Title: Protein phosphorylation sites in chicken blastoderms before, during and after cold-induced embryonic diapause

A freshly laid fertilized chicken egg holds a blastoderm of tens of thousands of cells. Storing eggs at a cool temperature such as 16 °C halts its development, a dormancy known as embryonic diapause, and development resumes once eggs are warmed to incubation temperature (37.8 °C). Blastoderms were taken from fresh eggs, after one day and about a week of cold storage, and four hours into rewarming. Each sample pooled many embryos, and phosphopeptides were enriched on iron-NTA and quantified with isobaric tags.

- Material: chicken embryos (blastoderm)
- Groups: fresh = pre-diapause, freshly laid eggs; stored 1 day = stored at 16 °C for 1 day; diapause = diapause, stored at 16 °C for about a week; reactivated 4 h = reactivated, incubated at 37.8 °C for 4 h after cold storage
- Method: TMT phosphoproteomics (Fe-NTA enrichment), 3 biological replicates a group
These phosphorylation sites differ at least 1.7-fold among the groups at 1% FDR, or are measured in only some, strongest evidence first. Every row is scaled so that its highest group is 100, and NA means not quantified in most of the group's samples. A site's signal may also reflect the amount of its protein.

Gene	Residue	Protein id	Protein	fresh	stored 1 day	diapause	reactivated 4 h
Q9PTD6	S242+S245	Q9PTD6	Ribosomal protein S6	54	18	19	100
RCJMB04_5e11	S586	Q5ZLP9	TACC_C domain-containing protein	78	100	85	12
MAP1B	S1482+S1487+S1490	E1C1Q2	Microtubule associated protein 1B	100	33	27	41
RASAL3	S1243+S1248	A0A1D5PCF7	Uncharacterized protein	41	25	23	100
P08286	S189	P08286	Histone H1.10	100	29	23	63
ERCC6L	S1070	F1NCD0	ERCC excision repair 6 like, spindle assembly checkpoint helicase	82	43	29	100
H1-10	S195	A0A1D5PKI0	H1 histone family member X	79	22	21	100
NDRG1	T346+S352	A0A3Q3A8D7	N-myc downstream regulated 1	100	37	25	74
LOC776067	S1277+S1281	A0A3Q2U8L2	Uncharacterized protein	43	34	23	100
ZNF609	S1318	A0A1D5PJ02	C2H2-type domain-containing protein	68	38	26	100
RCJMB04_27p20	S484	Q5ZIC6	Targeting protein for Xklp2	67	29	25	100
NSFL1C	S185	A0A452J7Z5	NSFL1 cofactor p47	39	100	54	34
RRAGC	S392+S395	A0A1D5PLJ0	Uncharacterized protein	28	100	74	37
RSRP1	S92	A0A3Q2U4I5	Arginine and serine rich protein 1	100	63	33	29
MARCKS	S132	A0A1D5PDE6	Myristoylated alanine-rich C-kinase substrate	25	44	100	14
NCL	S94	P15771	Nucleolin	77	40	35	100
WHSC1	S384+S387	A0A3Q2TWQ9	Uncharacterized protein	57	30	29	100
E1C5J4	S646	E1C5J4	Zinc finger protein 462	40	31	32	100
RUNX1T1	S271	A0A1D5PBA3	Uncharacterized protein	69	47	30	100
MAX	S140+S144	P52162	Protein max	43	56	100	32
P08285	S192	P08285	Histone H1.03	100	34	31	61
NUP153	S692	A0A1D5PXQ1	Nucleoporin 153	100	51	31	77
RAB11FIP1	S273	A0A3Q2U8V0	RAB11 family interacting protein 1	64	41	36	100
RFC1	S365	F1NEP9	Replication factor C subunit 1	44	40	31	100
NECAP2	T227	F1NN78	DUF1681 domain-containing protein	42	100	83	33
SUPT5H	T1026	Q5ZI08	Transcription elongation factor SPT5	42	45	33	100
CZH18ORF25	S148+S150	A0A1D5PPP4	RNF111_N domain-containing protein	100	50	35	57
V9GW36	S959+S960	V9GW36	Alpha thalassemia/mental retardation syndrome	71	57	32	100
ADNP	S1127+S1129	E1C3L1	Activity dependent neuroprotector homeobox	37	41	35	100
ZRANB2	S319	Q5ZLX5	Zinc finger Ran-binding domain-containing protein 2	67	35	48	100
YAP1	S162	A0A1D5PM63	Transcriptional coactivator YAP1	68	100	91	35
MAP1S	T998	A0A1D5P251	Microtubule associated protein 1S	85	45	34	100
FURIN	S766+S768	Q91000	Trans Golgi network protease furin	41	45	100	34
VTG2	S1832+T1843	F1NFL6	Vitellogenin-2	37	55	100	38
FGA	S468	P14448	Fibrinogen alpha chain	60	64	100	33
SALL4	S809	Q5F3B8	Uncharacterized protein	56	38	45	100
RIF1	T1534	E1C2U2	Telomere-associated protein RIF1	79	46	32	100
LIN54	S313+S317	A0A1D5P487	Lin-54 DREAM MuvB core complex component	39	36	35	100
SFSWAP	S920+S922+S926	A0A1D5PL57	Splicing factor SWAP	80	59	38	100
HMGI-C	S44	O73816	High mobility group protein I-C	73	41	39	100
MAP1B	S1482+S1487	E1C1Q2	Microtubule associated protein 1B	100	65	40	60
ZNF609	S577+S579	A0A1D5PJ02	C2H2-type domain-containing protein	82	49	37	100
HN1	T59	A0A1L1RUW4	Hematological and neurological expressed 1	77	83	100	36
CDYL	S474	A0A1D5PIT9	Chromo domain-containing protein	57	43	36	100
CHERP	S835	F1NDZ9	Uncharacterized protein	62	50	40	100
WBP4	S273	F1NXG2	WW domain-binding protein 4	100	81	38	79
HECW2	S656	F1NTZ8	HECT, C2 and WW domain containing E3 ubiquitin protein ligase 2	37	43	53	100
GAB1	S436	F1NHL8	GRB2 associated binding protein 1	100	54	41	59
BCL11A	S586+S591	A0A1D5PMI2	Uncharacterized protein	88	45	41	100
LBR	S73	F6UZR6	Delta(14)-sterol reductase LBR	71	52	38	100
NOGO	S41+S43	Q5MAJ0	Reticulon	66	58	39	100
RANBP1	T57+S58	A0A3Q2TU27	RanBD1 domain-containing protein	100	37	32	63
EEF1D	S148	A0A1D5PPL7	Eukaryotic translation elongation factor 1 delta	100	46	42	88
NAA30	S34	F1NF93	N(alpha)-acetyltransferase 30, NatC catalytic subunit	55	68	100	35
YAP1	S60	A0A1D5PM63	Transcriptional coactivator YAP1	77	100	83	41
PAFAH1B2	S9	A0A3Q2UC12	Platelet-activating factor acetylhydrolase IB subunit beta	52	34	41	100
ung	S53	Q8AYC6	Uracil-DNA glycosylase	57	44	45	100
ABLIM1	S614	E1BS96	Uncharacterized protein	73	100	80	36
PNN	S66	E1C2F2	Pinin, desmosome associated protein	53	100	71	33
YAP1	S377	A0A1D5PM63	Transcriptional coactivator YAP1	39	45	100	33
ATF7IP	S672	Q5ZIE8	Activating transcription factor 7-interacting protein 1	56	39	37	100
CLIP1	S313	O42184	CAP-Gly domain-containing linker protein 1	48	68	100	37
AKAP12	S1733	A0A1D5PLE4	A-kinase anchoring protein 12	38	73	100	64
OVA	S345	A0A2H4Y803	OVA	37	40	100	37
TPD52L2	S186	A0A1D5NXQ7	Uncharacterized protein	70	69	100	32
PATL1	T191	A0A1D5PJZ8	PAT1 homolog 1, processing body mRNA decay factor	65	42	38	100
SURF6	S89	A0A1D5PPM7	SURF6 domain-containing protein	99	56	42	100
RBM6	S1088	A0A3Q2U5X7	G-patch domain-containing protein	60	42	46	100
ZNF687	S136	A0A1D5PTU9	Zinc finger protein 687	72	44	47	100
PAPOLB	T635+S637	A0A1D5P5T8	Poly(A) polymerase	61	50	42	100
SELENOP1	S191	A0A3Q2UGB8	SelP_N domain-containing protein	71	70	100	35
EIF4ENIF1	S956	E1BTK8	Eukaryotic translation initiation factor 4E nuclear import factor 1	100	55	40	81
NDUFA13	S109	A0A1D5P179	NADH:ubiquinone oxidoreductase subunit A13	39	62	100	55
GAS2L3	S446	R4GGB8	Uncharacterized protein	50	40	38	100
MAP1B	S1471	E1C1Q2	Microtubule associated protein 1B	100	69	45	63
MTFR1L	S232	F1P3T3	Mitochondrial fission regulator 1 like	84	97	100	36
RASAL3	S1243	A0A1D5PCF7	Uncharacterized protein	39	56	48	100
MASTL	S459	E1C2I2	Serine/threonine-protein kinase greatwall	47	44	53	100
NOLC1	T596	A0A1D5PUU2	Nucleolar and coiled-body phosphoprotein 1	100	42	43	59
NELFE	S196	A0A3Q2UGX9	Negative elongation factor complex member E	62	46	45	100
VIM	S51	A0A1L1RXL9	Vimentin	100	53	56	48
MAP4	S1005	A0A1D5NW88	Microtubule-associated protein	100	47	44	56
HSF3	S216	A0A3Q2UHT8	Heat shock factor protein 3	100	88	71	44
OVA	S69	A0A2H4Y8B6	OVA	38	46	100	40
VAPB	S156	F1NSW0	MSP domain-containing protein	49	100	99	46
LSP1P1	S275	Q5F3Y0	Lymphocyte-specific protein 1 pseudo 1	61	80	100	45
TSTD1	S284+S287	A0A3Q2TUR0	Uncharacterized protein	60	93	100	46
PCF11	S503+S505	F1NVV0	PCF11 cleavage and polyadenylation factor subunit	60	52	43	100
UBAP2L	T472	A0A1D5P8V6	Ubiquitin associated protein 2 like	98	48	50	100
MAP1B	S1908	E1C1Q2	Microtubule associated protein 1B	100	73	48	66
BCLAF1	S531	A0A1D5PC74	BCL2 associated transcription factor 1	66	59	41	100
API5	S464	Q5ZMW3	Apoptosis inhibitor 5	38	44	41	100
MAP1A	S1346	F1P3R3	Microtubule associated protein 1A	45	58	100	49
SMPD4	S354	A0A1D5NX09	Sphingomyelin phosphodiesterase 4	62	51	36	100
RCJMB04_25f13	S626	Q5F3A3	LisH domain-containing protein	100	48	55	97
MAP1B	S1857	E1C1Q2	Microtubule associated protein 1B	100	72	46	68
FKBP15	S1218	F1NNV4	Peptidylprolyl isomerase	48	71	100	52
DNAJC6	S588	F1NMI2	Uncharacterized protein	60	42	46	100
MAP2	S388	A0A3Q2U4G6	Microtubule-associated protein	100	44	44	52
LOC776067	S1281	A0A3Q2U8L2	Uncharacterized protein	53	52	45	100
ZZZ3	S82	F1NID3	Uncharacterized protein	100	81	84	38
E1BV10	S490	E1BV10	Chromosome alignment maintaining phosphoprotein 1	78	56	48	100
BRCA1	S268	A0A3Q2TYI7	Uncharacterized protein	64	54	51	100
MARCKSL1	S133	Q5ZKS0	Uncharacterized protein	59	85	100	48
ENAH	T468	F6QJK6	WH1 domain-containing protein	100	67	45	49
RCJMB04_27p20	S178	Q5ZIC6	Targeting protein for Xklp2	85	57	36	100
DBI	T35	Q9PRL8	Acyl-CoA-binding protein	41	65	100	51
E1BV10	S613	E1BV10	Chromosome alignment maintaining phosphoprotein 1	74	65	49	100
MAP1S	S1033+S1043	A0A1D5P251	Microtubule associated protein 1S	53	100	89	51
LOC107057625	S120	A0A3Q2UBX8	A-kinase anchoring protein 8	55	100	43	53
SERBP1	S25	F1NYE5	HABP4_PAI-RBP1 domain-containing protein	100	70	50	88
E1BV10	S596	E1BV10	Chromosome alignment maintaining phosphoprotein 1	76	47	51	100
NDRG1	T346	A0A3Q3A8D7	N-myc downstream regulated 1	100	84	47	74
UQCRHL	S47	D0VX28	Cytochrome b-c1 complex subunit 6	46	71	100	53
BCL9L	S122	A0A3Q2U7D7	BCL9 like	100	82	51	98
MAP2K4	S107	A0A1D5NVP0	Mitogen-activated protein kinase kinase 4	57	100	76	52
HNRNPA1	S326	A0A1D5P5G1	Uncharacterized protein	88	60	49	100
TCOF1	T297	F1NRG3	LisH domain-containing protein	100	79	63	41
SYAP1	S7	F1NI13	BSD domain-containing protein	100	60	63	49
TPD52L2	S201+S205	A0A1D5NXQ7	Uncharacterized protein	91	85	100	47
TCOF1	S575+S587	F1NRG3	LisH domain-containing protein	100	58	47	95
ABL2	S580	A0A1D5PPL3	Tyrosine-protein kinase	51	53	50	100
VTG2	S1832	F1NFL6	Vitellogenin-2	46	64	100	46
DEK	S301	Q5F422	SAP domain-containing protein	63	46	48	100
VTG3	S1680	A0A3Q2U347	Vitellogenin-3	57	71	100	50
CAST	S236	A0A3Q2U6J9	Uncharacterized protein	78	100	72	46
PRRC2B	S1124+S1128	A0A3Q2UAD0	Proline rich coiled-coil 2B	100	48	39	49
SIN3B	S662	F1NMJ8	SIN3 transcription regulator family member B	53	36	40	100
MLLT1	S353+S355	F1NLL5	MLLT1 super elongation complex subunit	68	46	50	100
DTNA	S665	A0A1D5NXN6	Dystrobrevin alpha	61	72	100	51
RCJMB04_5e11	T422	Q5ZLP9	TACC_C domain-containing protein	100	59	49	69
ALB	S300	P19121	Albumin	51	69	100	51
CST3	S115	R4GLT1	Cystatin domain-containing protein	48	64	100	51
CAST	S677	A0A3Q2U6J9	Uncharacterized protein	100	62	53	56
RRP1B	S628	A0A1D5PAP2	Uncharacterized protein	50	42	37	100
PARD3B	S745	A0A3Q2TVG0	Par-3 family cell polarity regulator beta	52	46	47	100
V9GW36	S316	V9GW36	Alpha thalassemia/mental retardation syndrome	56	53	50	100
BCL2L1	S70	Q07816	Bcl-2-like protein 1	60	79	100	55
SPEN	S3175	A0A1D5P140	Spen family transcriptional repressor	59	80	100	47
SLITRK2	S489	F1NEZ4	SLIT and NTRK like family member 2	56	80	100	41
SAP130	S418	E1BRK2	Histone deacetylase complex subunit SAP130	74	52	45	100
JC7	T228+S230	Q76MF7	JC7	100	54	50	84
TBC1D5	S590	E1BRI4	TBC1 domain family member 5	80	56	54	100
RASAL3	S1214	A0A1D5PCF7	Uncharacterized protein	68	57	53	100
SERBP1	S333	F1NYE5	HABP4_PAI-RBP1 domain-containing protein	56	75	100	46
BCL9	T115	A0A1D5PQ44	BCL9 transcription coactivator	100	60	51	70
TET1	T76	A0A1D5PKU4	Tet_JBP domain-containing protein	57	54	47	100
ATF2	S94	G1K360	Cyclic AMP-dependent transcription factor ATF-2	65	85	100	51
MAP1B	S596	E1C1Q2	Microtubule associated protein 1B	100	50	47	60
SALL4	S807+S809	Q5F3B8	Uncharacterized protein	52	67	60	100
Q2THW5	S397	Q2THW5	Palmitoyltransferase	76	83	100	40
CARS1	S307	Q5F408	Cysteine--tRNA ligase, cytoplasmic	42	77	100	51
GJA1	S364	P14154	Gap junction alpha-1 protein	52	76	100	50
RIF1	S1373	E1C2U2	Telomere-associated protein RIF1	86	51	52	100
RFC1	S71	F1NEP9	Replication factor C subunit 1	74	52	46	100
SPEN	S2015	A0A1D5P140	Spen family transcriptional repressor	73	54	60	100
LEO1	T620+S621	A0A1D5PHE8	Uncharacterized protein	75	57	53	100
RIF1	T1402	E1C2U2	Telomere-associated protein RIF1	77	70	43	100
MICAL3	S1785	A0A3Q2UF56	Microtubule associated monooxygenase, calponin and LIM domain containing 3	66	62	53	100
AHCTF1	S1322+T1325	A0A3Q2U0K2	Uncharacterized protein	71	62	53	100
FAM21C	S606+S607	F1NZV4	CAP-ZIP_m domain-containing protein	99	52	52	100
SETD2	S307	A0A3Q3AH13	Histone-lysine N-methyltransferase	92	55	56	100
NCOR2	S899	A0A3Q2UH07	Nuclear receptor corepressor 2	73	64	55	100
LIMA1	S242	A0A1D5PTF4	LIM domain and actin binding 1	52	100	58	65
MAP4	S648	A0A1D5NW88	Microtubule-associated protein	100	81	54	38
MCM4	S29	E1C2U4	DNA helicase	73	51	54	100
TSC2	S1365	A0A1D5PCW5	TSC complex subunit 2	52	49	53	100
TTYH3	S517	A0A3Q2TZU8	Protein tweety homolog	61	82	100	46
E1C5J4	S2124	E1C5J4	Zinc finger protein 462	52	56	47	100
TESK1	S485	R4GJB8	Testis associated actin remodelling kinase 1	77	70	100	51
RASAL3	S300+S302	A0A1D5PCF7	Uncharacterized protein	66	58	53	100
RPRD2	T687	H9L0N7	CID domain-containing protein	71	67	53	100
MAP2K2	S293	F1NYZ2	Dual-specificity mitogen-activated protein kinase kinase 2	53	36	42	100
STMN1	T147	P31395	Stathmin	100	52	48	55
NPM2	S171	A0A3Q2UFZ5	Nucleophosmin/nucleoplasmin 2	100	66	51	62
AKAP12	S528	A0A1D5PLE4	A-kinase anchoring protein 12	52	81	100	64
RBBP6	S823	E1C4G3	RB binding protein 6, ubiquitin ligase	90	63	53	100
TCF3	S332	A0A3Q2UEX3	BHLH domain-containing protein	100	75	52	86
YAP1	S363	A0A1D5PM63	Transcriptional coactivator YAP1	70	81	100	52
C19orf43	S72	A0A3Q2U295	Uncharacterized protein	59	65	100	40
PRRC2C	S2018	A0A3Q2U5P0	Proline rich coiled-coil 2C	100	54	53	94
AKAP12	S869	A0A1D5PLE4	A-kinase anchoring protein 12	100	55	56	87
FAM76B	S195	F1NYM6	Family with sequence similarity 76 member B	63	50	54	100
RCJMB04_5e11	S166+S173	Q5ZLP9	TACC_C domain-containing protein	100	62	46	73
PPIG	T355	E1C591	Peptidylprolyl isomerase G	72	53	51	100
RCJMB04_3c5	S317	Q5ZM53	ENTH domain-containing protein	56	69	100	71
ATP2B4	S1159	A0A3Q2TVE8	Calcium-transporting ATPase	64	54	100	45
CCNK	S330+S334	F1NCA1	Uncharacterized protein	48	61	63	100
FIP1L1	T242	E1BWP4	Fip1 domain-containing protein	88	56	54	100
cPITSLRE	S115	Q91013	Protein kinase	74	58	56	100
SON	S1752+S1755	A0A3Q2TXG3	Uncharacterized protein	75	95	100	56
PPIL4	S420	E1C3R0	Peptidyl-prolyl cis-trans isomerase	59	58	49	100
HN1L	S62	F1P0P0	Uncharacterized protein	100	78	94	53
ANAPC1	S359	E1C2U7	Anaphase promoting complex subunit 1	83	73	100	52
BUD13	S456+S458	A0A1D5PGI9	BUD13 homolog	57	98	100	67
RCJMB04_5e11	S489+S491	Q5ZLP9	TACC_C domain-containing protein	100	71	56	81
PAWR	S248	F1NA74	Pro-apoptotic WT1 regulator	56	69	100	54
ARHGEF7	S497	A0A3Q2TZR1	Rho guanine nucleotide exchange factor 7	40	46	51	100
CZH18ORF25	S79	A0A1D5PPP4	RNF111_N domain-containing protein	100	64	49	66
ATF2	T53	G1K360	Cyclic AMP-dependent transcription factor ATF-2	73	84	100	51
NPM2	S11	A0A3Q2UFZ5	Nucleophosmin/nucleoplasmin 2	100	71	38	75
PRPF4B	S188	F1P4D7	Pre-mRNA processing factor 4B	65	76	43	100
TGFB1I1	S298	A0A3Q2UAL9	Uncharacterized protein	100	61	57	78
ILRUN	S215	Q5F3N9	Protein ILRUN	76	52	46	100
LOC107057625	S293+S295	A0A3Q2UBX8	A-kinase anchoring protein 8	83	83	53	100
PRRC2C	T1288+S1290	A0A3Q2U5P0	Proline rich coiled-coil 2C	75	56	64	100
UIMC1	S541	A0A1D5PZM5	Ubiquitin interaction motif containing 1	69	64	42	100
FGA	S390+S391	P14448	Fibrinogen alpha chain	68	76	100	54
C15H12orf43	S137	A0A1L1RX41	Chromosome 12 open reading frame 43	100	53	58	83
NPM3	S131	A0A1D5PLH4	Nucleophosmin/nucleoplasmin 3	54	67	57	100
PIT	S411	Q98TD1		59	71	100	52
V9GW36	T563	V9GW36	Alpha thalassemia/mental retardation syndrome	84	58	49	100
LUZP1	S653	R4GHN9	Leucine zipper protein 1	63	52	40	100
ZNF609	S434	A0A1D5PJ02	C2H2-type domain-containing protein	76	58	54	100
ARHGAP5	S1220	F1NG56	Rho GTPase activating protein 5	55	50	64	100
FAM193B	S888	A0A3Q2TZL5	Family with sequence similarity 193 member B	66	52	53	100
TJP2	S317	A0A1D5P943	Uncharacterized protein	59	56	57	100
NCL	S32+S33	P15771	Nucleolin	78	55	61	100
TOP2A	S1546	O42130	DNA topoisomerase 2-alpha	62	51	54	100
MAP7D1	S468+S475	F1NYV3	MAP7 domain containing 1	100	55	54	74
SMN	S14	Q98SU9	Survival motor neuron protein	52	50	58	100
P02752	S204+S208	P02752	Riboflavin-binding protein	53	47	100	40
ERC1	S21	A0A3Q3A2G8	ELKS/RAB6-interacting/CAST family member 1	78	92	100	57
A0A1D5PDV7	S104	A0A1D5PDV7	Uncharacterized protein	92	57	63	100
THRAP3	S694	F1NY54	Uncharacterized protein	74	64	54	100
TERF2	S325	Q9PU53	Telomeric repeat-binding factor 2	55	58	68	100
BAG3	S274+S278	F1NY41	BCL2 associated athanogene 3	100	83	90	54
HMGA1	S2+S9	Q6W8X3	High mobility group A1b	59	52	54	100
MLLT1	S355	F1NLL5	MLLT1 super elongation complex subunit	62	52	58	100
Q7LZ64	S26	Q7LZ64	Vesicle-associated membrane protein 2	53	73	100	51
RNF113B	S75	Q67ER3	Zinc finger protein 183	81	63	51	100
RBM33	S900	A0A1D5PCJ6	RNA binding motif protein 33	79	64	55	100
EDC4	S715	A0A1D5P1Q3	Enhancer of mRNA decapping 4	56	63	71	100
POM121C	S134	A0A3Q2UNF7	Uncharacterized protein	80	68	57	100
CAST	S710	A0A3Q2U6J9	Uncharacterized protein	63	77	100	57
ERCC6L	S1048+S1050	F1NCD0	ERCC excision repair 6 like, spindle assembly checkpoint helicase	70	69	55	100
rbf	S65	Q9YH14	Progesterone receptor binding protein	49	80	100	45
MED1	T1049	E1BUI5	Mediator of RNA polymerase II transcription subunit 1	92	84	56	100
RBM33	S58+S69	A0A1D5PCJ6	RNA binding motif protein 33	57	74	100	54
ZNF609	S577	A0A1D5PJ02	C2H2-type domain-containing protein	60	55	46	100
TNKS1BP1	S179	A0A3Q2U400	Tankyrase 1 binding protein 1	100	77	72	53
A0A3Q2U2V1	S209	A0A3Q2U2V1	Uncharacterized protein	68	72	51	100
apoAIV	S258	O93601	Apolipoprotein AIV	67	82	100	56
NMT2	S38	E1BTJ1	Glycylpeptide N-tetradecanoyltransferase	89	78	51	100
THRAP3	S253	F1NY54	Uncharacterized protein	53	68	71	100
VTG3	S155+S157	Q91025	Vitellogenin-3	92	100	98	58
A0A1D5P8D2	S841	A0A1D5P8D2		92	63	56	100
F1NA05	S110	F1NA05	Uncharacterized protein	45	44	47	100
CHMP5	T23	E1BSI4	Uncharacterized protein	80	90	100	57
NUFIP2	S618	A0A1D5PU44	Nuclear FMR1 interacting protein 2	83	92	100	55
R3HDM1	S793	A0A1D5PMR0	R3H domain containing 1	61	53	51	100
NUMB	S408	A0A1D5NU12	PID domain-containing protein	66	100	57	78
A0A182C5V8	S2624	A0A182C5V8	Nipped-B protein	62	48	48	100
MAP1S	S1033	A0A1D5P251	Microtubule associated protein 1S	54	64	65	100
PFKP	T783	A0A1D5NYM1	ATP-dependent 6-phosphofructokinase	61	70	100	45
RLIM	S201	A0A1D5NVD1	RING-type domain-containing protein	64	57	60	100
MORC1	S747	A0A3Q3B150	MORC family CW-type zinc finger 2	58	54	69	100
PATL2	S61	F1NXG9	PAT1 homolog 2	55	58	61	100
V9GW36	S810	V9GW36	Alpha thalassemia/mental retardation syndrome	65	58	53	100
GFPT1	S261	Q5ZIG5	Uncharacterized protein	47	96	100	62
VPS26B	S304	F1NPH4	VPS26, retromer complex component B	67	83	100	49
MCRS1	S333	A0A1L1RIR0	Microspherule protein 1	55	57	50	100
CYC	S48	P67881	Cytochrome c	60	65	100	50
LIN28B	S233	Q45KJ4	Protein lin-28 homolog B	70	65	53	100
CTR9	S1006+S1007	E1C9K0	CTR9 homolog, Paf1/RNA polymerase II complex component	56	53	52	100
FGA	S303	P14448	Fibrinogen alpha chain	73	80	100	56
A0A1D5P7P0	S1307	A0A1D5P7P0		100	68	84	52
MCM4	S68	E1C2U4	DNA helicase	65	51	56	100
NCL	S534	P15771	Nucleolin	83	69	55	100
KIF13B	S1473	A0A1D5P5B6	Kinesin family member 13B	52	58	53	100
VTG3	S930+S935	A0A3Q2U347	Vitellogenin-3	48	61	100	54
KIAA1429	S173	A0A1D5PLG6	Vir like m6A methyltransferase associated	60	52	55	100
cPITSLRE	S47	Q91013	Protein kinase	53	100	84	90
PDHA2	S244	A0A1D5PEH3	Pyruvate dehydrogenase E1 component subunit alpha	45	58	61	100
CTR9	S947	E1C9K0	CTR9 homolog, Paf1/RNA polymerase II complex component	65	57	53	100
EIF4G2	S390	F1P4A7	Eukaryotic translation initiation factor 4 gamma 2	49	55	100	51
XRN2	S498+S500	Q5ZIP4	5'-3' exoribonuclease 2	53	60	64	100
MTDH	S369	A0A1D5PR60	Uncharacterized protein	95	54	61	100
NOLC1	S640	A0A1D5PUU2	Nucleolar and coiled-body phosphoprotein 1	100	97	91	55
PHF3	S1676	A0A1D5NXL6	PHD finger protein 3	84	77	53	100
RUNX1T1	S578	A0A1D5PBA3	Uncharacterized protein	74	79	100	56
V9GW36	S746	V9GW36	Alpha thalassemia/mental retardation syndrome	75	57	61	100
CLASP1	S576	A0A1D5NYY2	Cytoplasmic linker associated protein 1	61	55	56	100
TMSB4X	S44	R4GF71	Thymosin beta	70	68	100	55
BICC1	S588	A0A3Q2TSS5	SAM domain-containing protein	56	64	58	100
MORC1	S614	A0A3Q3B150	MORC family CW-type zinc finger 2	51	55	61	100
H1-10	S39	A0A1D5PKI0	H1 histone family member X	75	55	56	100
ARFGAP2	S208	A0A1D5PQF9	Arf-GAP domain-containing protein	57	56	61	100
A0A3Q2UDL2	S502	A0A3Q2UDL2		73	63	48	100
K4Q293	S314	K4Q293	Histidine-rich glycoprotein	67	96	100	47
ARHGAP21	S1529	F1NS04	Uncharacterized protein	65	79	100	57
ZDHHC18	S336	A0A1D5P2Z2	Palmitoyltransferase	62	78	100	51
VTG3	S924	A0A3Q2U347	Vitellogenin-3	55	72	100	60
YAP1	S126	A0A1D5PM63	Transcriptional coactivator YAP1	76	80	100	52
A0A3Q2UPQ1	S85	A0A3Q2UPQ1	BTB domain-containing protein	65	60	56	100
ZZZ3	S212	F1NID3	Uncharacterized protein	64	100	73	56
HNRNPA1	S6	Q5ZLB3	Uncharacterized protein	58	61	56	100
RCJMB04_4j11	S802	Q5ZLW6	DNA ligase	67	52	50	100
L3MBTL3	S599+S601	A0A1D5PTN3	L3MBTL histone methyl-lysine binding protein 3	67	59	56	100
CDC20	S77	Q5ZI36	WD_REPEATS_REGION domain-containing protein	100	62	54	90
SPEN	S1401	A0A1D5P140	Spen family transcriptional repressor	53	56	60	100
EIF5	S390+S391	A0A1L1RSN3	W2 domain-containing protein	56	69	100	76
TNIP1	S590	F1NQ66	TNFAIP3 interacting protein 1	80	83	100	55
HACD3	S114	Q5ZM57	Very-long-chain (3R)-3-hydroxyacyl-CoA dehydratase	53	64	51	100
PRRC2C	S924	A0A3Q2U5P0	Proline rich coiled-coil 2C	83	100	64	51
TRIM33	S1070	F1P5H8	Tripartite motif containing 33	55	60	68	100
SON	T2027+S2038	A0A3Q2TXG3	Uncharacterized protein	87	77	55	100
GPATCH8	S765+S767	A0A1D5PKM3	G-patch domain containing 8	100	72	53	91
TP53BP2	S489	A0A1D5NY23	Tumor protein p53 binding protein 2	100	59	54	73
PDCD4	S455	Q98TX3	Programmed cell death protein 4	85	69	53	100
SAAL1	S230	R4GIB7	Uncharacterized protein	56	69	100	72
A0A3Q2TYK3	S422+S426	A0A3Q2TYK3	Uncharacterized protein	63	63	100	55
SMARCAD1	S116	A0A3Q2TTZ1	Uncharacterized protein	58	69	74	100
ARHGAP1	S254	A0A1D5PN07	Rho GTPase activating protein 1	59	51	100	72
CZH18ORF25	S69+S70	A0A1D5PPP4	RNF111_N domain-containing protein	64	100	69	57
PPIG	S724	E1C591	Peptidylprolyl isomerase G	66	72	55	100
SRSF1	S199+S201	Q5ZML3	Serine/arginine-rich splicing factor 1	100	94	50	86
VTG1	S1613+S1614+S1615	A0A1D5NUW2	Vitellogenin-1	52	79	100	70
AKAP12	T466	A0A1D5PLE4	A-kinase anchoring protein 12	57	72	100	59
ATAD2B	S918	A0A1D5PXZ4	ATPase family AAA domain containing 2B	73	56	57	100
MAP1S	T564	A0A1D5P251	Microtubule associated protein 1S	91	56	70	100
PHIP	S883+S884+S885	F1NXP9	Pleckstrin homology domain interacting protein	79	62	56	100
L3MBTL2	S85	A0A3Q3A797	FCS-type domain-containing protein	100	82	56	68
TUBA1A	S439	A0A1D5NW27	Tubulin alpha chain	51	86	100	67
RRP1B	S238+S239+S246	A0A1D5PAP2	Uncharacterized protein	55	59	57	100
APOA1	S77	P08250	Apolipoprotein A-I	66	70	100	57
TUBGCP2	T126+S127	Q5ZKY5	Gamma-tubulin complex component	86	91	100	52
SEC61B	S17	F1NWX7	Protein transport protein Sec61 subunit beta	89	68	57	100
CLTC	S67	F1NW23	Clathrin heavy chain	57	71	100	76
PTGES3	S137	Q90955	Prostaglandin E synthase 3	76	61	57	100
SEC31B	T821	A0A3Q2TX69	SEC31 homolog B, COPII coat complex component	84	77	57	100
AAK1	S556	A0A1D5NWL7	AP2 associated kinase 1	57	100	94	54
PTGES3	S134	Q90955	Prostaglandin E synthase 3	69	57	57	100
TCP1	S553	Q5ZMG9	Uncharacterized protein	78	69	100	58
RB1	S779+T784	A0A3Q2U5J4	Retinoblastoma-associated protein	84	100	82	57
SUMO3	S27	Q5ZHQ1	Small ubiquitin-related modifier 3	57	77	83	100
ZNF608	S1423	F1P217	Zinc finger protein 608	71	65	54	100
RCJMB04_24e3	S852	Q5ZIQ7	CBF domain-containing protein	59	55	58	100
BCLAF1	S178	A0A1D5PC74	BCL2 associated transcription factor 1	73	67	56	100
TJP1	S1573	A0A1D5NWX9	Tight junction protein 1	80	69	57	100
RCJMB04_4l20	S161	Q5ZLV0	t-SNARE coiled-coil homology domain-containing protein	100	74	80	57
STX7	S127	Q5ZMP2	t-SNARE coiled-coil homology domain-containing protein	63	100	55	67
CCDC50	S341	E1BYG9	Coiled-coil domain-containing protein 50	83	100	76	58
MCM4	S84+S85	E1C2U4	DNA helicase	55	61	66	100
EIF4EBP2	S27+T34+T44	A0A1L1RKV7	Uncharacterized protein	91	100	93	56
THOC5	S311+S313	A0A1L1S0H5	THO complex subunit 5 homolog	68	66	56	100
OGFR	S467	F1NEX4	Opioid growth factor receptor	74	62	55	100
YAP1	S126+T140	A0A1D5PM63	Transcriptional coactivator YAP1	89	98	100	56
RUFY3	S599	A0A3Q3AYU9	RUN and FYVE domain containing 3	79	57	100	86

Sites on linker histones H1.10 and H1.03 and on mitotic proteins such as the TPX2 homologue (targeting protein for Xklp2) and ERCC6L are highest in fresh or rewarmed blastoderms and lowest during cold storage, which fits a halt in cell division during diapause. The well-known protein kinase C substrate MARCKS at S132 instead peaks in diapause, and ribosomal protein S6 S242+S245 rises most after rewarming.